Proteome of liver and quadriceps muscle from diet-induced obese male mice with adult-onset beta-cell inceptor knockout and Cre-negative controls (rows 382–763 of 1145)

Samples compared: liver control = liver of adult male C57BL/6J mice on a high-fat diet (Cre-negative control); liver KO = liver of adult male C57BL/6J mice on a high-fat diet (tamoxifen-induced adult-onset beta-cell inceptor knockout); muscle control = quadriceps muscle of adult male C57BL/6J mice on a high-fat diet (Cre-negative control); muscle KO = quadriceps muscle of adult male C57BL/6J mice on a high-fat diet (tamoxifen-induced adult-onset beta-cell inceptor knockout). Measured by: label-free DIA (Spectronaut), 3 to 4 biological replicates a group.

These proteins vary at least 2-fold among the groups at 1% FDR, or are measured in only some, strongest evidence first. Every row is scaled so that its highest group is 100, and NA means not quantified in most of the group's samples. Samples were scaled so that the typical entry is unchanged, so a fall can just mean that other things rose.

gene	name	liver control	liver KO	muscle control	muscle KO
Pgm1	Isoform of Q9D0F9, Phosphoglucomutase-1	13	11	58	100
Prkca	Isoform of P20444, Protein kinase C	10	5	100	65
Tbl2	Transducin beta-like protein 2	100	86	21	9
Dcun1d4	DCN1-like protein 4	7	34	100	80
Cd36	Platelet glycoprotein 4	13	21	100	79
Hnrnph2	Heterogeneous nuclear ribonucleoprotein H2	100	79	10	13
Prdx6	Isoform of O08709, Peroxiredoxin-6	100	87	10	17
Mgat1	Alpha-1,3-mannosyl-glycoprotein 2-beta-N-acetylglucosaminyltransferase	81	100	NA	9
Osbpl8	Oxysterol-binding protein-related protein 8	100	61	13	NA
Pex5	Peroxisomal targeting signal 1 receptor	80	100	45	10
Gls	Glutaminase kidney isoform, mitochondrial	17	12	100	78
Arih1	E3 ubiquitin-protein ligase ARIH1	20	20	95	100
Ccdc180	Isoform of J3QNE4, Coiled-coil domain-containing 180	8	9	83	100
Srsf7	Serine/arginine-rich splicing factor 7	100	87	22	25
Enpep	Glutamyl aminopeptidase	76	100	17	11
Rrbp1	Isoform of Q99PL5, Rib_recp_KP_reg domain-containing protein	100	88	18	23
Pgp	Glycerol-3-phosphate phosphatase	22	18	100	97
Nadk2	NAD kinase 2, mitochondrial	84	100	4	8
Hsp90b1	Endoplasmin	100	91	11	15
Ndufa11	NADH dehydrogenase [ubiquinone] 1 alpha subcomplex subunit 11	6	45	76	100
Nutf2	Nuclear transport factor 2	16	14	72	100
Bag2	BAG family molecular chaperone regulator 2	NA	5	100	67
Ephx1	Epoxide hydrolase 1	86	100	5	12
Shmt1	Serine hydroxymethyltransferase, cytosolic	25	100	12	7
Zdhhc17	Palmitoyltransferase ZDHHC17	6	5	NA	100
Pnpo	Pyridoxine-5'-phosphate oxidase	89	100	18	19
Pla2g12b	Group XIIB secretory phospholipase A2-like protein	13	100	NA	NA
Bgn	Biglycan	9	10	58	100
Ddah1	N(G),N(G)-dimethylarginine dimethylaminohydrolase 1	100	89	17	21
Snd1	Staphylococcal nuclease domain-containing protein 1	100	82	29	13
Camk1	Calcium/calmodulin-dependent protein kinase type 1	19	22	86	100
H6pd	GDH/6PGL endoplasmic bifunctional protein	100	92	14	21
Ak3	GTP:AMP phosphotransferase AK3, mitochondrial	100	84	22	20
Hook3	Protein Hook homolog 3	17	25	92	100
Dffa	DNA fragmentation factor subunit alpha	NA	14	100	91
Cuta	Protein CutA	NA	8	64	100
Ckmt1	Creatine kinase U-type, mitochondrial	NA	5	100	95
Ppib	Peptidyl-prolyl cis-trans isomerase B	100	89	24	19
Pcyt2	Ethanolamine-phosphate cytidylyltransferase	75	100	18	19
Cyc1	Cytochrome c1, heme protein, mitochondrial	20	26	92	100
Ndufs6	NADH dehydrogenase [ubiquinone] iron-sulfur protein 6, mitochondrial	21	23	86	100
Nt5c3b	7-methylguanosine phosphate-specific 5'-nucleotidase	17	19	79	100
Haghl	Hydroxyacylglutathione hydrolase-like protein	5	NA	100	74
Pdhx	Pyruvate dehydrogenase protein X component, mitochondrial	17	17	74	100
Dpep1	Dipeptidase 1	15	20	100	77
Suclg2	Succinate--CoA ligase [GDP-forming] subunit beta, mitochondrial	97	100	26	20
Nek7	Serine/threonine-protein kinase Nek7	15	15	100	95
Syne2	Nesprin-2	10	7	42	100
Gstk1	Glutathione S-transferase kappa 1	78	100	21	13
Copg1	Coatomer subunit gamma-1	100	89	18	27
Ptms	Parathymosin	100	99	13	21
Nit2	Omega-amidase NIT2	100	98	19	24
Nudt19	Acyl-coenzyme A diphosphatase NUDT19	74	100	14	23
Cd99l2	CD99 antigen-like protein 2	NA	13	57	100
Aldh16a1	Aldehyde dehydrogenase family 16 member A1	100	68	9	15
Nudt12	NAD-capped RNA hydrolase NUDT12	80	100	NA	16
Hmgcl	Hydroxymethylglutaryl-CoA lyase, mitochondrial	91	100	10	17
Uba7	Ubiquitin-like modifier-activating enzyme 7	59	100	19	13
Hmgcs1	Hydroxymethylglutaryl-CoA synthase, cytoplasmic	57	100	7	NA
Anxa2	Annexin A2	19	19	65	100
Bphl	Serine hydrolase BPHL	84	100	7	11
Oxsr1	Serine/threonine-protein kinase OSR1	22	22	82	100
Acaa2	3-ketoacyl-CoA thiolase, mitochondrial	100	84	19	23
Dlat	Dihydrolipoyllysine-residue acetyltransferase component of pyruvate dehydrogenase complex, mitochondrial	20	22	100	80
Arhgap10	Rho GTPase-activating protein 10	10	10	59	100
Tmem43	Transmembrane protein 43	11	22	100	68
Vdac2	Non-selective voltage-gated ion channel VDAC2	29	24	95	100
Ctnna1	Catenin alpha-1	87	100	24	29
Lancl1	Glutathione S-transferase LANCL1	12	11	100	72
Matk	Megakaryocyte-associated tyrosine-protein kinase	100	78	17	13
Ogdh	2-oxoglutarate dehydrogenase complex component E1	17	16	61	100
Enoph1	Enolase-phosphatase E1	29	19	100	100
Serpina1e	Alpha-1-antitrypsin 1-5	40	9	100	24
Mapkapk2	MAP kinase-activated protein kinase 2	28	25	100	97
Dst	Isoform of Q91ZU6, Dystonin	18	15	100	69
Arcn1	Coatomer subunit delta	100	97	22	26
Mapre2	Microtubule-associated protein RP/EB family member 2	18	25	100	87
Pdzd8	PDZ domain-containing protein 8	14	9	NA	100
Kdelr2	ER lumen protein-retaining receptor 2	100	6	NA	NA
Calm1/Calm2/Calm3	Calmodulin-1	15	24	89	100
Ftl1	Isoform of P29391, Ferritin	100	56	8	15
Ank2	Ankyrin-2	20	45	100	99
Armt1	Damage-control phosphatase ARMT1	24	21	98	100
Stmn1	Stathmin	13	28	NA	100
Ssr1	Translocon-associated protein subunit alpha	96	100	19	31
Tbc1d13	TBC1 domain family member 13	96	100	13	20
Golga5	Golgin subfamily A member 5	60	100	NA	7
Nit1	Deaminated glutathione amidase	100	98	30	21
Eif4a3	Eukaryotic initiation factor 4A-III	75	100	20	23
Tcirg1	V-type proton ATPase subunit a	100	40	14	9
Hsp90aa1	Heat shock protein HSP 90-alpha	100	91	25	24
Glrx	Glutaredoxin-1	15	10	100	71
Me3	NADP-dependent malic enzyme, mitochondrial	NA	11	66	100
Ube2l3	Ubiquitin-conjugating enzyme E2 L3	25	26	85	100
Hdhd2	Haloacid dehalogenase-like hydrolase domain-containing protein 2	27	22	88	100
Ntmt1	N-terminal Xaa-Pro-Lys N-methyltransferase 1	28	14	100	98
Sdf2l1	Stromal cell-derived factor 2-like protein 1	100	98	19	10
Flnb	Filamin-B	95	100	28	28
Mdp1	Magnesium-dependent phosphatase 1	15	19	69	100
Pnp	Purine nucleoside phosphorylase	100	79	21	12
Ptpn6	Tyrosine-protein phosphatase non-receptor type 6	100	80	NA	10
Pomgnt2	Protein O-linked-mannose beta-1,4-N-acetylglucosaminyltransferase 2	NA	10	100	96
Edf1	Endothelial differentiation-related factor 1	12	16	32	100
Cox17	Cytochrome c oxidase copper chaperone	12	24	100	76
Otud6b	Deubiquitinase OTUD6B	12	13	67	100
Sun2	SUN domain-containing protein 2	11	10	71	100
Nes	Nestin	8	8	86	100
Lcp1	Plastin-2	88	100	16	19
Msrb1	Methionine-R-sulfoxide reductase B1	100	99	54	14
Gstp1	Glutathione S-transferase P 1	100	44	18	26
Ppp3cb	Serine/threonine-protein phosphatase 2B catalytic subunit beta isoform	10	11	80	100
Capns1	Calpain small subunit 1	25	24	100	91
Dhrs4	Dehydrogenase/reductase SDR family member 4	73	100	13	11
Qdpr	Dihydropteridine reductase	100	96	31	25
Xdh	Xanthine dehydrogenase/oxidase	94	100	22	24
Calr	Calreticulin	97	100	26	28
Thop1	Thimet oligopeptidase	23	26	88	100
Atl3	Atlastin-3	66	100	13	18
Aox3	Aldehyde oxidase 3	10	10	100	NA
Ndufa8	NADH dehydrogenase [ubiquinone] 1 alpha subcomplex subunit 8	34	24	65	100
Ppt1	Palmitoyl-protein thioesterase 1	71	100	25	12
Tgfbi	Transforming growth factor-beta-induced protein ig-h3	12	30	90	100
Cluh	Isoform of Q5SW19, Clustered mitochondria protein homolog	99	100	31	25
Shmt2	Serine hydroxymethyltransferase, mitochondrial	98	100	10	9
Myl9	Myosin regulatory light polypeptide 9	13	16	56	100
Wdr13	WD repeat-containing protein 13	100	87	23	17
Ppp3ca	Protein phosphatase 3 catalytic subunit alpha	14	12	56	100
Lima1	LIM domain and actin-binding protein 1	100	94	15	16
Lmf1	Lipase maturation factor 1	69	100	20	11
Scpep1	Retinoid-inducible serine carboxypeptidase	100	96	21	19
Msra	Mitochondrial peptide methionine sulfoxide reductase	84	100	12	17
Pgm2l1	Glucose 1,6-bisphosphate synthase	23	18	100	78
Cd34	Hematopoietic progenitor cell antigen CD34	12	10	41	100
Sun1	SUN domain-containing protein 1	24	16	100	98
Sparcl1	SPARC-like protein 1	10	20	42	100
Apob	Apolipoprotein B-100	100	98	12	NA
Nek9	Serine/threonine-protein kinase Nek9	12	15	100	31
Septin10	Septin-10	85	100	29	18
Ybx3	Y-box-binding protein 3	16	23	55	100
Itga6	Integrin alpha-6	12	13	100	69
Tomm40l	Mitochondrial import receptor subunit TOM40B	12	20	100	89
Ubac1	Ubiquitin-associated domain-containing protein 1	15	12	61	100
Lyrm7	Complex III assembly factor LYRM7	15	22	77	100
Npepps	Puromycin-sensitive aminopeptidase	18	18	74	100
Lnpk	Endoplasmic reticulum junction formation protein lunapark	9	9	100	43
Myof	Myoferlin	28	16	100	81
Ccnl1	Cyclin-L1	100	8	NA	NA
Sparc	SPARC	19	15	49	100
Wdr11	WD repeat-containing protein 11	100	95	12	17
Cand1	Cullin-associated NEDD8-dissociated protein 1	100	82	29	24
Fubp3	Isoform of Q3TIX6, Far upstream element (FUSE)-binding protein 3	100	70	15	17
Hsd17b10	Isoform of O08756, 17beta-hydroxysteroid dehydrogenase type 10/short chain L-3-hydroxyacyl-CoA dehydrogenase	86	100	22	18
Rgs3	Regulator of G-protein signaling 3	18	21	78	100
Tmem214	Transmembrane protein 214	100	70	19	16
Ada	Adenosine deaminase	90	100	10	16
Creld2	Protein disulfide isomerase Creld2	100	60	15	12
Ak2	Adenylate kinase 2, mitochondrial	92	100	20	21
Nqo1	NAD(P)H dehydrogenase [quinone] 1	16	34	97	100
Glrx2	Glutaredoxin-2, mitochondrial	31	21	96	100
Magoh/Magohb	Protein mago nashi homolog	100	83	33	21
Actbl2	Beta-actin-like protein 2	13	17	100	73
Rraga	Ras-related GTP-binding protein A	34	19	100	67
Bpgm	Bisphosphoglycerate mutase	15	26	100	71
Chchd6	Isoform of Q91VN4, MICOS complex subunit Mic25	15	38	75	100
Rps25	Small ribosomal subunit protein eS25	86	100	11	30
Mtnd4	NADH-ubiquinone oxidoreductase chain 4	26	19	100	70
Ctsc	Dipeptidyl peptidase 1	100	66	15	37
Pten	Phosphatidylinositol 3,4,5-trisphosphate 3-phosphatase and dual-specificity protein phosphatase PTEN	60	100	16	20
Agl	4-alpha-glucanotransferase	17	18	65	100
Dnaja1	DnaJ homolog subfamily A member 1	89	100	27	16
Camk2d	Calcium/calmodulin-dependent protein kinase type II subunit delta	18	25	88	100
Snu13	NHP2-like protein 1	100	75	18	18
Dhx9	ATP-dependent RNA helicase A	100	81	27	24
Copb1	Coatomer subunit beta	64	100	21	30
Gpt	Alanine aminotransferase 1	85	100	19	17
Ndufa12	NADH dehydrogenase [ubiquinone] 1 alpha subcomplex subunit 12	19	30	100	80
Ifi204	Interferon-activable protein 204	100	72	13	20
Ola1	Obg-like ATPase 1	29	34	95	100
Ces2e	Pyrethroid hydrolase Ces2e	93	100	9	NA
Lcmt1	Leucine carboxyl methyltransferase 1	18	19	89	100
Ipo5	Importin-5	25	28	95	100
Flna	Filamin-A	29	39	100	88
Hnrnpu	Heterogeneous nuclear ribonucleoprotein U	100	93	23	25
Pa2g4	Proliferation-associated protein 2G4	100	93	28	26
Vbp1	Prefoldin subunit 3	13	23	63	100
Mtco1	Cytochrome c oxidase subunit 1	16	30	100	76
Hikeshi	Protein Hikeshi	22	21	100	68
Creg1	Isoform of O88668, Protein CREG1	84	100	22	28
Immt	MICOS complex subunit Mic60	22	26	100	92
Plbd2	Putative phospholipase B-like 2	100	51	21	17
Gpld1	Isoform of O70362, Glycosyl-phosphatidylinositol-specific phospholipase D	100	57	16	17
Dmac2l	ATP synthase subunit s, mitochondrial	12	20	100	82
Ndufc2	NADH dehydrogenase [ubiquinone] 1 subunit C2	24	43	100	100
Rpl10a	Isoform of P53026, Ribosomal protein	100	94	21	37
Pitpna	Phosphatidylinositol transfer protein alpha isoform	29	29	91	100
Ptrhd1	Putative peptidyl-tRNA hydrolase PTRHD1	13	20	55	100
Nhp2	H/ACA ribonucleoprotein complex subunit 2	100	14	NA	NA
Gstm5	Glutathione S-transferase Mu 5	16	16	52	100
Ank3	Isoform of G5E8K5, Ankyrin-3	20	29	100	93
Mme	Neprilysin	39	100	15	28
Igha	Isoform of A0A0A6YXW6, Immunoglobulin heavy constant alpha	58	100	15	21
Parvb	Beta-parvin	25	22	100	87
Pebp1	Phosphatidylethanolamine-binding protein 1	14	15	100	46
Anp32a	Acidic leucine-rich nuclear phosphoprotein 32 family member A	94	100	19	32
Cox5b	Cytochrome c oxidase subunit 5B, mitochondrial	30	28	100	70
Rps6ka1	Ribosomal protein S6 kinase alpha-1	81	100	43	16
Mcts1	Malignant T-cell-amplified sequence 1	30	33	98	100
Sgcb	Beta-sarcoglycan	NA	NA	17	100
Rps14	Small ribosomal subunit protein uS11	100	82	26	36
Sucla2	Succinate--CoA ligase [ADP-forming] subunit beta, mitochondrial	37	29	100	89
Pabpc1	Polyadenylate-binding protein 1	100	74	20	24
Uaca	Isoform of Q8CGB3, Uveal autoantigen with coiled-coil domains and ankyrin repeats	20	28	93	100
Sgpp1	Sphingosine-1-phosphate phosphatase 1	46	15	100	88
Galk1	Galactokinase	100	91	17	16
Thy1	Thy-1 membrane glycoprotein	48	15	97	100
Vim	Vimentin	21	21	68	100
Cdk5rap3	CDK5 regulatory subunit-associated protein 3	89	100	13	24
Lman1	Protein ERGIC-53	100	78	18	23
Ubl3	Ubiquitin-like protein 3	15	17	93	100
Pik3r4	Phosphoinositide 3-kinase regulatory subunit 4	100	70	15	32
Sf3a3	Splicing factor 3A subunit 3	98	100	30	29
Mrps35	Isoform of Q8BJZ4, MRP-S28 domain-containing protein	90	100	42	27
Lman2	Vesicular integral-membrane protein VIP36	100	94	30	32
Vapb	Vesicle-associated membrane protein-associated protein B	23	39	85	100
Nrbp1	Isoform of Q99J45, Protein kinase domain-containing protein	13	20	100	37
Ttc19	Tetratricopeptide repeat protein 19, mitochondrial	17	30	100	65
Wasl	Actin nucleation-promoting factor WASL	54	100	NA	23
Kyat1	Kynurenine--oxoglutarate transaminase 1	100	74	26	26
Gsn	Gelsolin	18	19	55	100
Fkbp4	Peptidyl-prolyl cis-trans isomerase FKBP4	100	78	27	28
Ppp1cb	Serine/threonine-protein phosphatase PP1-beta catalytic subunit	26	20	81	100
Acp2	Lysosomal acid phosphatase	100	86	22	19
Rack1	Small ribosomal subunit protein RACK1	100	74	35	30
Clpx	ATP-dependent clpX-like chaperone, mitochondrial	97	100	29	28
Impa1	Inositol monophosphatase 1	29	32	100	91
Ufl1	E3 UFM1-protein ligase 1	100	88	NA	20
Timm8a1	Mitochondrial import inner membrane translocase subunit Tim8 A	100	71	28	16
Nt5dc1	5'-nucleotidase domain-containing protein 1	100	27	NA	NA
Ndufa7	NADH dehydrogenase [ubiquinone] 1 alpha subcomplex subunit 7	31	26	100	87
Ctnnd1	Catenin delta-1	100	97	32	28
Pafah1b1	Platelet-activating factor acetylhydrolase IB subunit beta	35	31	100	66
Adhfe1	Hydroxyacid-oxoacid transhydrogenase, mitochondrial	96	100	24	29
Rpl7a	Large ribosomal subunit protein eL8	100	73	18	25
Gpt2	Alanine aminotransferase 2	65	100	28	34
Dync1i2	Isoform of O88487, WD_REPEATS_REGION domain-containing protein	20	28	100	86
Usp15	Ubiquitin carboxyl-terminal hydrolase 15	18	25	100	67
Oat	Ornithine aminotransferase, mitochondrial	60	100	15	19
Tomm34	Mitochondrial import receptor subunit TOM34	22	27	100	57
Ptp4a2	Protein tyrosine phosphatase type IVA 2	20	17	100	70
H1-5	Histone H1.5	17	32	NA	100
Golga3	Golgin subfamily A member 3	17	17	100	34
Aldh5a1	Succinate-semialdehyde dehydrogenase, mitochondrial	100	76	32	19
Tjp2	Tight junction protein 2	75	100	17	23
Suox	Sulfite oxidase, mitochondrial	77	100	25	27
Atp6v0a1	V-type proton ATPase 116 kDa subunit a 1	100	54	42	21
Rpl22	Large ribosomal subunit protein eL22	100	83	32	41
Mcu	Calcium uniporter protein, mitochondrial	30	36	80	100
Twf1	Twinfilin-1	100	97	21	24
Pabpc4	Isoform of Q6PHQ9, Polyadenylate-binding protein	33	32	85	100
Maob	Amine oxidase [flavin-containing] B	80	100	18	23
Anxa6	Isoform of P14824, Annexin	16	21	57	100
Fcgr2	Low affinity immunoglobulin gamma Fc region receptor II	89	100	NA	8
Arfip1	Arfaptin-1	85	100	26	23
Cenpv	Centromere protein V	94	100	29	33
Srsf3	Serine/arginine-rich splicing factor 3	100	100	30	39
Sec61b	Protein transport protein Sec61 subunit beta	100	76	19	18
Pakap	Isoform of O54931, AKAP2_C domain-containing protein	24	37	81	100
Npc2	NPC intracellular cholesterol transporter 2	100	82	26	30
Csrp1	Cysteine and glycine-rich protein 1	17	22	100	51
Cyp20a1	Cytochrome P450 20A1	89	100	28	22
Prpf19	Pre-mRNA-processing factor 19	100	94	45	27
Gimap4	GTPase IMAP family member 4	62	100	66	18
Hsdl1	Inactive hydroxysteroid dehydrogenase-like protein 1	21	20	67	100
Txndc5	Thioredoxin domain-containing protein 5	97	100	36	34
Slc27a5	Long-chain fatty acid transport protein 5	100	53	10	NA
Ptgr3	Prostaglandin reductase-3	93	100	25	33
Ston2	Stonin-2	21	32	100	92
Cox4i1	Cytochrome c oxidase subunit 4 isoform 1, mitochondrial	32	39	93	100
Ecpas	Proteasome adapter and scaffold protein ECM29	55	34	89	100
Dnajc2	DnaJ homolog subfamily C member 2	100	75	27	34
Tns1	Isoform of E9Q0S6, Tensin 1	27	29	100	87
Tbc1d17	TBC1 domain family member 17	36	26	100	70
Senp8	Sentrin-specific protease 8	NA	22	100	75
Rpl17	Large ribosomal subunit protein uL22	73	100	35	34
Pdia6	Isoform of Q922R8, Protein disulfide-isomerase A6	85	100	26	35
Syvn1	E3 ubiquitin-protein ligase synoviolin	100	68	23	26
Wdr48	WD repeat-containing protein 48	100	60	NA	19
Exosc7	Exosome complex exonuclease RRP42	62	100	24	25
Pbld1	Phenazine biosynthesis-like domain-containing protein 1	100	91	12	NA
Cse1l	Exportin-2	35	34	100	96
Ubr1	E3 ubiquitin-protein ligase UBR1	30	33	80	100
Copb2	Coatomer subunit beta'	100	87	33	40
Tln2	Isoform of Q71LX4, Talin-2	36	36	90	100
Prkar2a	Isoform of P12367, cAMP-dependent protein kinase type II-alpha regulatory subunit	28	31	78	100
Ndufa5	NADH dehydrogenase [ubiquinone] 1 alpha subcomplex subunit 5	28	34	99	100
Akr1a1	Aldo-keto reductase family 1 member A1	100	88	20	19
Gfus	GDP-L-fucose synthase	100	70	23	20
Rps15	Small ribosomal subunit protein uS19	100	97	28	40
Efhd2	Isoform of Q9D8Y0, EF-hand domain-containing protein D2	100	94	28	24
Slc25a35	Solute carrier family 25 member 35	21	24	100	95
Cnot1	CCR4-NOT transcription complex subunit 1	100	80	28	24
Manba	Beta-mannosidase	100	54	NA	20
Ppp1r7	Protein phosphatase 1 regulatory subunit 7	29	37	100	84
Ccdc51	Mitochondrial potassium channel	100	85	24	30
Ndufb3	NADH dehydrogenase [ubiquinone] 1 beta subcomplex subunit 3	43	30	100	75
Tfrc	Transferrin receptor protein 1	22	26	100	67
Anxa5	Annexin A5	73	100	30	33
Hspa5	Endoplasmic reticulum chaperone BiP	100	90	35	37
Snrpf	Small nuclear ribonucleoprotein F	93	100	NA	19
Rpn1	Dolichyl-diphosphooligosaccharide--protein glycosyltransferase subunit 1	100	83	29	37
Pi4kb	Phosphatidylinositol 4-kinase beta	97	100	36	21
Cnn3	Calponin-3	100	88	35	38
Eif2b4	Translation initiation factor eIF2B subunit delta	100	52	NA	33
Txn	Thioredoxin	68	100	35	39
Mtm1	Myotubularin	20	49	100	92
Lemd2	LEM domain-containing protein 2	28	22	100	77
Alb	Albumin	33	38	89	100
Shoc2	Leucine-rich repeat protein SHOC-2	23	23	NA	100
Ogfod2	2-oxoglutarate and iron-dependent oxygenase domain-containing protein 2	100	86	NA	21
Ldah	Lipid droplet-associated hydrolase	100	87	21	NA
Cryz	Quinone oxidoreductase	88	100	32	23
Rpsa	Small ribosomal subunit protein uS2	100	72	22	30
Sirt2	NAD-dependent protein deacetylase sirtuin-2	21	25	100	67
Usp10	Ubiquitin carboxyl-terminal hydrolase 10	100	86	27	26
Ppp5c	Serine/threonine-protein phosphatase 5	21	41	100	82
Ndufa10	NADH dehydrogenase [ubiquinone] 1 alpha subcomplex subunit 10, mitochondrial	27	27	100	74
Rpn2	Dolichyl-diphosphooligosaccharide--protein glycosyltransferase subunit 2	90	100	30	33
Vps13a	Intermembrane lipid transfer protein VPS13A	34	28	100	76
Ndufa2	NADH dehydrogenase [ubiquinone] 1 alpha subcomplex subunit 2	41	33	71	100
Gsk3b	Isoform of Q9WV60, Glycogen synthase kinase-3 beta	25	39	99	100
Rplp2	Large ribosomal subunit protein P2	100	74	24	26
Rbm39	RNA-binding protein 39	100	82	50	25
Rps26	Small ribosomal subunit protein eS26	100	61	32	24
Sf3b1	Splicing factor 3B subunit 1	100	80	37	30
Eef1b	Elongation factor 1-beta	100	82	39	30
Tmod1	Tropomodulin-1	NA	NA	31	100
Cnbp	CCHC-type zinc finger nucleic acid binding protein	37	30	78	100
Hspa1l	Heat shock 70 kDa protein 1-like	26	24	100	52
Pank4	4'-phosphopantetheine phosphatase	22	22	100	100
Erap1	Endoplasmic reticulum aminopeptidase 1	68	100	22	28
Asrgl1	Isoaspartyl peptidase/L-asparaginase	24	23	84	100
Stbd1	Starch-binding domain-containing protein 1	32	25	100	86
Podn	Podocan	22	NA	100	91
Ak4	Adenylate kinase 4, mitochondrial	87	100	26	31
Repin1	DNA-binding protein REPIN1	100	13	NA	NA
Hspe1	10 kDa heat shock protein, mitochondrial	100	92	65	27
C3	Complement C3	95	100	38	43
Ndufv2	NADH dehydrogenase [ubiquinone] flavoprotein 2, mitochondrial	46	31	88	100
Ddost	Dolichyl-diphosphooligosaccharide--protein glycosyltransferase 48 kDa subunit	77	100	29	26
Tapt1	Transmembrane anterior posterior transformation protein 1	31	28	71	100
Canx	Calnexin	97	100	37	44
Mapre3	Microtubule-associated protein RP/EB family member 3	32	29	100	97
C6	Complement component C6	100	83	23	22
Ano10	Anoctamin-10	NA	26	100	95
Me1	NADP-dependent malic enzyme	71	100	32	35
Atp5f1d	ATP synthase F(1) complex subunit delta, mitochondrial	38	31	100	80
Myo1b	Isoform of P46735, Myo1b protein	84	100	37	28
Gsto1	Glutathione S-transferase omega-1	100	94	35	47
Rock2	Isoform of P70336, Rho-associated protein kinase	30	36	77	100
Crot	Peroxisomal carnitine O-octanoyltransferase	51	100	39	26
Eif3i	Eukaryotic translation initiation factor 3 subunit I	100	79	43	35
Gcn1	Stalled ribosome sensor GCN1	94	100	42	38
Ftcd	Formimidoyltransferase-cyclodeaminase	28	26	NA	100
Rpl13	Large ribosomal subunit protein eL13	100	78	30	36
Pfn1	Profilin-1	97	100	24	34
Hnrnpk	Heterogeneous nuclear ribonucleoprotein K	100	91	34	45
Mapk12	Mitogen-activated protein kinase 12	NA	17	38	100
Bpnt1	Isoform of Q9Z0S1, 3'(2'),5'-bisphosphate nucleotidase 1	97	100	41	39
Sf3b3	Splicing factor 3B subunit 3	78	100	45	31
Cyp7b1	Cytochrome P450 7B1	100	18	NA	NA
Atp5mg	ATP synthase F(0) complex subunit g, mitochondrial	29	41	100	79
Mars2	Methionine--tRNA ligase, mitochondrial	38	33	92	100
Snrpd3	Small nuclear ribonucleoprotein Sm D3	100	84	30	33
Irf3	Interferon regulatory factor 3	100	88	35	27
Lmna	Prelamin-A/C	28	27	57	100
Tf	Serotransferrin	31	48	70	100
Prkab2	5'-AMP-activated protein kinase subunit beta-2	NA	NA	40	100
Dctn1	Dynactin subunit 1	38	38	82	100
Eif2d	Eukaryotic translation initiation factor 2D	92	100	55	26
Mapk1	Mitogen-activated protein kinase 1	37	33	100	88
Ergic3	Endoplasmic reticulum-Golgi intermediate compartment protein 3	100	94	49	34
Mdh1	Malate dehydrogenase, cytoplasmic	37	38	85	100